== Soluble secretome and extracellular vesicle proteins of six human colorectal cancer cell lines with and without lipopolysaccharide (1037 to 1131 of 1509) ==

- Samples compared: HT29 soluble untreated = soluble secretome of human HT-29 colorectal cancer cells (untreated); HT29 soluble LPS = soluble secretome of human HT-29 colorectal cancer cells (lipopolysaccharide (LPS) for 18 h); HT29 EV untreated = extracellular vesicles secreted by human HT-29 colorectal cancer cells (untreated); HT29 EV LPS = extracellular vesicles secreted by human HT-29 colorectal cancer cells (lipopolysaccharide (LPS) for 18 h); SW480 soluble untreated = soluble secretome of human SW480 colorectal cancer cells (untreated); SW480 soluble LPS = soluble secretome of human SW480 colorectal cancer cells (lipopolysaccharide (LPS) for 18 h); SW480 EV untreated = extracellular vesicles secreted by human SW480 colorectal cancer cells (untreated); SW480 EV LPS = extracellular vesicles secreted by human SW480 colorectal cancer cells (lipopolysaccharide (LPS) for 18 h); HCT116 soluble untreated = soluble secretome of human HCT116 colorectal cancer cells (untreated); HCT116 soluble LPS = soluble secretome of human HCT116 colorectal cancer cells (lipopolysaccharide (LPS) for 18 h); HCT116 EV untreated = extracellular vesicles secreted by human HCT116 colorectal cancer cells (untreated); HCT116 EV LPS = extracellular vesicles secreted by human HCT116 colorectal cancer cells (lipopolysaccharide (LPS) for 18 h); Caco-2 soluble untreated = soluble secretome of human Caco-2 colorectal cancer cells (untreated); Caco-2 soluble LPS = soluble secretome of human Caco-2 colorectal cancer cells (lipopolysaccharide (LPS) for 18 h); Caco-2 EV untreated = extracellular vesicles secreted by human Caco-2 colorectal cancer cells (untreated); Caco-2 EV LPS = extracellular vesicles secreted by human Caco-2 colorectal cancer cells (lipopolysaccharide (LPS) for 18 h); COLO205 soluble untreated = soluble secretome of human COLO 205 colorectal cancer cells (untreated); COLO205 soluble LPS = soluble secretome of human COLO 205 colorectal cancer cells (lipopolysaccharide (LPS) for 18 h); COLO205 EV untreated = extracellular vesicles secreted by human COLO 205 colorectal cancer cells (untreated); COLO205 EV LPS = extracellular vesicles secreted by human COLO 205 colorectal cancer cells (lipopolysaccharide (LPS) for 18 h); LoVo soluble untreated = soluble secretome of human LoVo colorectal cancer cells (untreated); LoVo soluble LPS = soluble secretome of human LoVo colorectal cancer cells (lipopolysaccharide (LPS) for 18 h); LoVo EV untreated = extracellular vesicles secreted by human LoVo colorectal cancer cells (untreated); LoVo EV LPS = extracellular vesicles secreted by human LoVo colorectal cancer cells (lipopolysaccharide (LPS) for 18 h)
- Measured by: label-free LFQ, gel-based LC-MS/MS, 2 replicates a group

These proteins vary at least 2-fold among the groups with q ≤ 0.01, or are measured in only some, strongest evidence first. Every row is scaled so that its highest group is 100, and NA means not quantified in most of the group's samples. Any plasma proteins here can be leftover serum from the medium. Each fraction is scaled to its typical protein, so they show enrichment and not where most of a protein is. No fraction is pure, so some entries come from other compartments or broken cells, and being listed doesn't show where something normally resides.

Gene	Name	HT29 soluble untreated	HT29 soluble LPS	HT29 EV untreated	HT29 EV LPS	SW480 soluble untreated	SW480 soluble LPS	SW480 EV untreated	SW480 EV LPS	HCT116 soluble untreated	HCT116 soluble LPS	HCT116 EV untreated	HCT116 EV LPS	Caco-2 soluble untreated	Caco-2 soluble LPS	Caco-2 EV untreated	Caco-2 EV LPS	COLO205 soluble untreated	COLO205 soluble LPS	COLO205 EV untreated	COLO205 EV LPS	LoVo soluble untreated	LoVo soluble LPS	LoVo EV untreated	LoVo EV LPS
TWF1	Twinfilin-1	53	45	47	39	61	64	14	32	63	68	29	46	87	83	100	69	99	95	18	19	65	56	44	41
PRKAR2A/PRKAR2B	cAMP-dependent protein kinase type II-alpha regulatory subunit	10	5	25	19	16	17	32	21	7	8	NA	17	9	8	100	77	6	6	45	38	8	6	9	16
OTUB1	Ubiquitin thioesterase OTUB1	87	100	37	39	54	56	14	15	38	47	27	25	88	82	34	18	94	89	30	21	93	93	30	25
METAP2	Methionine aminopeptidase 2	27	48	25	21	77	79	19	29	100	98	27	27	31	30	NA	NA	18	27	9	NA	36	46	21	15
SULF2	Extracellular sulfatase Sulf-2	21	20	26	NA	61	77	66	100	9	10	NA	NA	17	22	NA	NA	58	91	52	64	20	26	77	78
BTD	Biotinidase	22	19	23	NA	64	77	9	100	15	12	NA	NA	39	35	NA	NA	20	28	NA	NA	14	10	NA	NA
DENR	Density-regulated protein	90	100	50	33	47	51	19	NA	45	49	27	24	27	10	NA	NA	62	77	21	NA	57	66	32	NA
RPS4X	Small ribosomal subunit protein eS4, X isoform	13	32	100	86	8	17	68	14	6	13	85	67	16	21	29	57	7	18	43	65	8	26	63	37
PSME1	Proteasome activator complex subunit 1	93	78	40	32	28	28	22	13	42	43	33	30	50	32	22	17	35	51	12	18	100	91	53	48
UBE4A	Ubiquitin conjugation factor E4 A	NA	11	17	27	NA	15	21	13	24	17	31	30	48	42	99	100	NA	NA	NA	NA	NA	NA	20	NA
PLXNA1	Plexin-A1	6	4	29	31	NA	NA	100	49	NA	NA	17	18	12	9	11	11	NA	NA	12	27	NA	NA	8	13
USP14	Ubiquitin carboxyl-terminal hydrolase 14	97	100	61	40	67	81	37	49	33	30	29	11	57	39	14	10	71	70	48	32	73	77	46	39
LIPA	Lysosomal acid lipase/cholesteryl ester hydrolase	21	40	21	NA	13	18	NA	NA	8	10	NA	NA	100	85	NA	NA	42	29	10	NA	32	48	23	NA
RAB13/RAB3C	Ras-related protein Rab-13	NA	NA	90	100	9	NA	26	19	NA	8	32	44	NA	NA	43	46	NA	NA	17	NA	NA	NA	94	98
NUP93	Nuclear pore complex protein Nup93	10	14	46	45	22	8	22	26	23	29	64	51	NA	NA	63	100	NA	NA	20	20	38	46	57	79
GAS6	Growth arrest-specific protein 6	NA	NA	NA	NA	100	100	39	74	27	32	NA	NA	22	24	NA	NA	NA	NA	NA	NA	NA	5	NA	NA
GBE1	1,4-alpha-glucan-branching enzyme	25	20	8	NA	63	75	37	64	100	81	43	39	28	31	NA	NA	12	14	NA	NA	56	39	37	NA
MARK2	Serine/threonine-protein kinase MARK2	NA	NA	52	100	NA	NA	13	16	NA	NA	16	17	NA	NA	33	23	NA	NA	89	82	NA	NA	18	16
IARS1	Isoleucine--tRNA ligase, cytoplasmic	45	45	40	60	38	38	58	49	56	53	94	84	10	13	15	24	43	33	100	41	36	38	86	93
TP53I3	Quinone oxidoreductase PIG3	NA	30	NA	NA	25	14	NA	NA	99	100	12	NA	46	48	NA	NA	12	NA	NA	NA	65	69	NA	NA
HNRNPH3	Heterogeneous nuclear ribonucleoprotein H3	33	21	20	18	23	22	8	NA	15	15	16	11	100	89	29	31	23	21	32	28	26	26	28	34
MCM4	DNA replication licensing factor MCM4	25	31	43	23	82	65	100	87	34	37	79	66	53	50	38	78	26	27	93	65	NA	NA	6	5
VWA2	von Willebrand factor A domain-containing protein 2	42	31	30	21	100	95	55	71	NA	NA	NA	NA	NA	NA	41	NA	43	51	28	47	6	13	NA	NA
ANP32A/ANP32D/ANP32CP	Acidic leucine-rich nuclear phosphoprotein 32 family member A	19	50	28	7	54	54	22	14	53	66	5	21	11	48	NA	NA	98	100	7	12	58	93	8	5
TNFRSF1B	Tumor necrosis factor receptor superfamily member 1B	NA	NA	NA	NA	74	100	NA	30	NA	NA	NA	NA	6	NA	NA	NA	NA	NA	NA	NA	NA	NA	NA	NA
METRNL	Meteorin-like protein	100	73	23	19	18	20	NA	NA	22	31	12	20	17	12	NA	NA	31	24	9	11	37	42	9	4
MOV10	Helicase MOV-10	12	17	21	21	6	NA	24	NA	32	28	100	82	27	15	NA	29	9	NA	35	29	13	17	31	28
PSMC4	26S proteasome regulatory subunit 6B	25	16	35	42	36	36	66	82	28	23	99	100	44	46	50	37	20	19	35	64	15	23	63	86
RAB2A	Ras-related protein Rab-2A	52	43	98	100	19	20	7	10	28	34	29	69	22	41	25	46	49	53	29	53	56	20	35	31
ACTR2	Actin-related protein 2	57	53	90	100	25	24	48	54	28	30	29	34	46	39	73	47	25	18	80	65	23	27	18	26
FARSA	Phenylalanine--tRNA ligase alpha subunit	12	15	32	96	23	19	41	48	21	19	61	55	20	36	73	87	12	7	28	26	NA	NA	57	100
CNOT1	CCR4-NOT transcription complex subunit 1	18	31	23	47	20	10	35	15	12	17	51	38	29	32	92	100	18	20	66	58	22	20	43	43
TWF2	Twinfilin-2	65	59	17	33	73	57	10	20	78	75	20	19	32	20	NA	NA	50	62	NA	NA	100	82	NA	19
TNFRSF6B	Tumor necrosis factor receptor superfamily member 6B	NA	NA	NA	NA	10	17	NA	NA	77	100	47	47	NA	NA	NA	NA	NA	NA	NA	NA	NA	NA	NA	NA
TNPO3	Transportin-3	46	64	63	64	56	42	69	52	49	44	80	76	11	16	40	26	40	34	87	100	22	35	49	62
ZC3HAV1/PARP12	Zinc finger CCCH-type antiviral protein 1	NA	NA	37	44	NA	NA	40	14	16	19	75	100	5	NA	86	46	NA	NA	47	48	NA	NA	35	41
NACA	Nascent polypeptide-associated complex subunit alpha	37	66	25	16	60	66	17	23	82	86	25	19	24	64	10	NA	98	89	16	30	69	100	21	18
SRGAP2/SRGAP2C	SLIT-ROBO Rho GTPase-activating protein 2	NA	NA	39	38	20	13	100	62	NA	11	57	58	NA	NA	91	64	NA	NA	29	52	NA	NA	32	37
PLAT	Tissue-type plasminogen activator	NA	NA	NA	NA	26	34	NA	7	88	100	51	39	NA	NA	NA	NA	NA	NA	NA	NA	NA	NA	NA	NA
CDK1	Cyclin-dependent kinase 1	8	38	53	92	14	40	51	49	21	21	86	90	17	21	100	75	11	21	74	99	43	46	54	61
SRP68	Signal recognition particle subunit SRP68	NA	NA	54	45	20	28	94	56	22	12	100	77	10	16	62	87	10	17	71	58	NA	NA	60	61
RRP9	U3 small nucleolar RNA-interacting protein 2	37	33	30	NA	54	52	NA	NA	100	66	32	NA	NA	7	NA	NA	35	56	NA	NA	80	78	41	37
RPS23	Small ribosomal subunit protein uS12	14	16	44	54	19	24	7	10	16	29	100	46	15	18	NA	NA	NA	24	39	17	11	9	55	42
AP2A2	AP-2 complex subunit alpha-2	14	8	13	14	8	13	15	18	13	14	14	13	19	18	35	23	15	13	62	100	16	20	22	24
RHOA	Transforming protein RhoA	21	15	67	100	30	29	28	22	28	34	99	89	37	6	77	49	11	10	37	25	22	15	48	36
ECM1	Extracellular matrix protein 1	51	44	19	NA	56	55	10	37	61	62	NA	NA	33	31	NA	NA	84	100	11	NA	57	79	23	13
RAB6A	Ras-related protein Rab-6A	20	20	96	100	17	20	10	29	17	15	35	42	26	33	43	56	39	35	14	17	16	12	69	32
GALNT3	Polypeptide N-acetylgalactosaminyltransferase 3	32	27	46	77	8	NA	NA	NA	NA	NA	NA	NA	82	57	100	91	37	30	33	NA	25	19	NA	88
RPL13A/RPL13AP3	Large ribosomal subunit protein uL13	6	NA	46	33	NA	13	24	23	12	5	77	20	NA	9	28	35	NA	NA	62	NA	NA	NA	100	84
EZR	Ezrin	27	26	40	39	27	26	51	53	90	94	98	86	46	38	90	69	20	20	27	29	100	88	52	40
XPNPEP1	Xaa-Pro aminopeptidase 1	62	52	59	51	15	14	NA	17	100	78	38	31	59	38	31	36	49	37	40	30	51	52	36	35
GALNT2	Polypeptide N-acetylgalactosaminyltransferase 2	27	11	NA	13	33	52	NA	36	96	100	NA	NA	57	51	26	44	24	30	NA	NA	NA	7	NA	NA
FAS	Tumor necrosis factor receptor superfamily member 6	NA	NA	43	NA	NA	NA	100	93	10	20	49	54	NA	NA	NA	NA	NA	NA	17	47	9	NA	35	60
CPQ	Carboxypeptidase Q	NA	NA	NA	NA	NA	NA	NA	NA	NA	NA	NA	NA	89	100	NA	6	NA	NA	NA	NA	NA	NA	NA	NA
PIK3C2A	Phosphatidylinositol 4-phosphate 3-kinase C2 domain-containing subunit alpha	NA	NA	13	41	NA	NA	56	44	NA	NA	19	13	NA	NA	98	100	NA	NA	91	79	NA	NA	43	70
SRI	Sorcin	26	21	46	62	30	33	20	25	12	12	20	24	17	14	15	24	33	25	32	47	45	39	100	35
OAF	Out at first protein homolog	71	44	16	16	79	68	NA	15	40	38	NA	NA	100	92	NA	NA	44	61	23	NA	64	62	18	12
SHMT2	Serine hydroxymethyltransferase, mitochondrial	15	36	29	32	66	48	23	24	19	18	21	18	6	8	14	NA	17	20	35	18	16	22	70	100
RPLP2/RPLP1	Large ribosomal subunit protein P2	22	32	16	8	25	19	NA	NA	12	14	12	12	30	47	NA	8	33	43	100	26	32	26	NA	NA
CCT7	T-complex protein 1 subunit eta	24	29	36	30	35	34	47	54	29	29	61	56	23	21	29	33	25	23	32	30	49	52	87	100
TNPO1	Transportin-1	14	30	38	37	37	41	57	50	41	34	80	72	45	40	100	74	20	19	54	52	48	42	71	76
VCP	Transitional endoplasmic reticulum ATPase	81	79	66	49	90	80	69	60	87	84	38	35	47	45	25	20	85	80	46	51	93	100	86	84
EIF4A2	Eukaryotic initiation factor 4A-II	74	87	42	29	28	26	NA	15	56	75	35	45	100	83	63	70	44	52	21	NA	72	75	32	27
GTF2I/GTF2IRD2/GTF2IRD2B	General transcription factor II-I	55	79	67	72	54	39	100	68	15	17	44	26	73	60	52	48	67	31	91	65	37	13	31	36
AGL	Glycogen debranching enzyme	100	80	30	14	38	25	6	NA	96	76	17	17	18	24	NA	8	24	21	20	24	78	82	52	31
AGO2	Protein argonaute-2	59	49	58	54	17	19	27	30	28	31	41	29	18	21	NA	44	43	34	86	100	17	17	51	65
SULT1A1	Sulfotransferase 1A1	NA	NA	NA	NA	NA	NA	NA	NA	NA	NA	14	9	26	13	100	84	6	NA	21	19	NA	NA	NA	NA
WDFY1	WD repeat and FYVE domain-containing protein 1	7	10	NA	NA	NA	NA	NA	NA	NA	NA	NA	NA	28	27	100	92	NA	NA	16	NA	NA	33	NA	NA
PGM1	Phosphoglucomutase-1	51	49	25	32	57	58	13	21	100	90	26	21	17	17	10	8	57	42	10	7	68	70	11	8
CST7	Cystatin-F	NA	NA	NA	NA	87	100	7	45	NA	NA	NA	NA	NA	NA	NA	NA	NA	NA	NA	NA	NA	NA	NA	NA
GLRX3	Glutaredoxin-3	73	67	20	21	58	75	25	32	42	30	NA	11	100	69	72	25	84	62	15	15	81	92	33	37
PFN2	Profilin-2	100	68	58	63	62	56	NA	NA	70	71	13	33	16	12	NA	NA	27	27	NA	NA	71	69	65	70
CMAS	N-acylneuraminate cytidylyltransferase	32	20	55	19	100	83	88	73	10	12	NA	43	18	35	62	56	20	25	17	20	25	41	32	30
UBE2L3	Ubiquitin-conjugating enzyme E2 L3	53	63	19	20	69	65	NA	NA	97	100	17	44	100	69	21	NA	59	66	NA	15	71	53	16	NA
MCM7	DNA replication licensing factor MCM7	7	11	21	25	23	21	54	45	8	9	61	58	19	21	63	100	14	11	92	48	10	14	12	8
ULBP2/RAET1G/RAET1L	UL16-binding protein 2	23	18	NA	NA	27	33	NA	NA	100	95	18	NA	75	55	48	33	33	40	NA	NA	39	42	NA	9
GLIPR2	Golgi-associated plant pathogenesis-related protein 1	NA	NA	7	NA	NA	NA	29	NA	7	6	100	83	NA	NA	NA	NA	NA	NA	NA	NA	NA	NA	NA	NA
DDC	Aromatic-L-amino-acid decarboxylase	NA	NA	NA	NA	NA	NA	NA	NA	NA	NA	NA	NA	100	62	35	NA	9	18	NA	NA	26	18	NA	NA
ARPC2	Actin-related protein 2/3 complex subunit 2	75	86	70	100	30	35	14	31	49	47	28	26	62	61	89	40	68	62	70	54	62	59	19	16
CSNK1G3	Casein kinase I isoform gamma-3	14	12	77	95	NA	NA	100	52	NA	NA	34	57	NA	NA	59	53	NA	NA	61	61	11	8	20	22
KLC4/KLC3	Kinesin light chain 4	12	11	54	43	NA	NA	19	NA	NA	NA	17	NA	12	17	79	64	8	12	100	80	NA	NA	17	19
AGR3	Anterior gradient protein 3	15	8	12	NA	NA	NA	NA	NA	NA	NA	NA	NA	28	39	NA	NA	64	89	NA	NA	100	62	30	NA
BIN1	Myc box-dependent-interacting protein 1	13	28	NA	NA	NA	16	NA	NA	NA	12	NA	NA	100	88	72	55	22	28	NA	NA	NA	NA	NA	NA
PSMC6	26S proteasome regulatory subunit 10B	16	30	39	35	45	45	100	87	26	26	82	80	59	56	65	65	26	15	82	65	22	14	65	64
EIF3I	Eukaryotic translation initiation factor 3 subunit I	36	35	47	42	48	48	71	47	65	61	94	100	20	19	25	29	26	33	58	47	20	22	49	42
NHLRC2	NHL repeat-containing protein 2	17	20	26	38	19	17	43	22	25	25	35	46	17	13	100	82	27	34	31	27	22	14	29	33
AIFM1	Apoptosis-inducing factor 1, mitochondrial	18	36	7	NA	89	57	16	27	49	50	NA	NA	26	38	NA	NA	59	43	NA	NA	100	95	20	NA
SNU13	NHP2-like protein 1	27	23	35	25	49	38	10	13	48	68	11	43	57	36	NA	12	100	84	25	36	67	33	16	14
OLA1	Obg-like ATPase 1	36	46	30	20	90	83	55	55	71	87	28	40	41	36	27	24	46	52	22	22	100	89	47	39
CAPN5	Calpain-5	NA	7	34	62	NA	NA	42	NA	NA	NA	9	7	NA	NA	94	50	NA	NA	100	83	NA	NA	NA	NA
SSRP1	FACT complex subunit SSRP1	27	11	14	17	62	54	31	22	100	95	40	39	12	50	18	10	27	26	24	13	69	86	45	51
BCCIP	BRCA2 and CDKN1A-interacting protein	61	64	NA	NA	42	33	18	23	95	96	40	34	44	52	NA	NA	100	99	27	25	NA	24	16	27
NUTF2	Nuclear transport factor 2	33	25	14	21	37	28	NA	NA	97	89	NA	28	100	73	NA	NA	70	86	17	15	74	71	29	22
AXL	Tyrosine-protein kinase receptor UFO	NA	NA	NA	NA	76	71	NA	43	92	100	NA	NA	NA	NA	NA	NA	8	NA	NA	NA	NA	NA	NA	NA
RPL21	Large ribosomal subunit protein eL21	30	19	100	78	18	25	NA	NA	12	5	35	76	7	16	NA	26	NA	26	25	24	13	18	49	14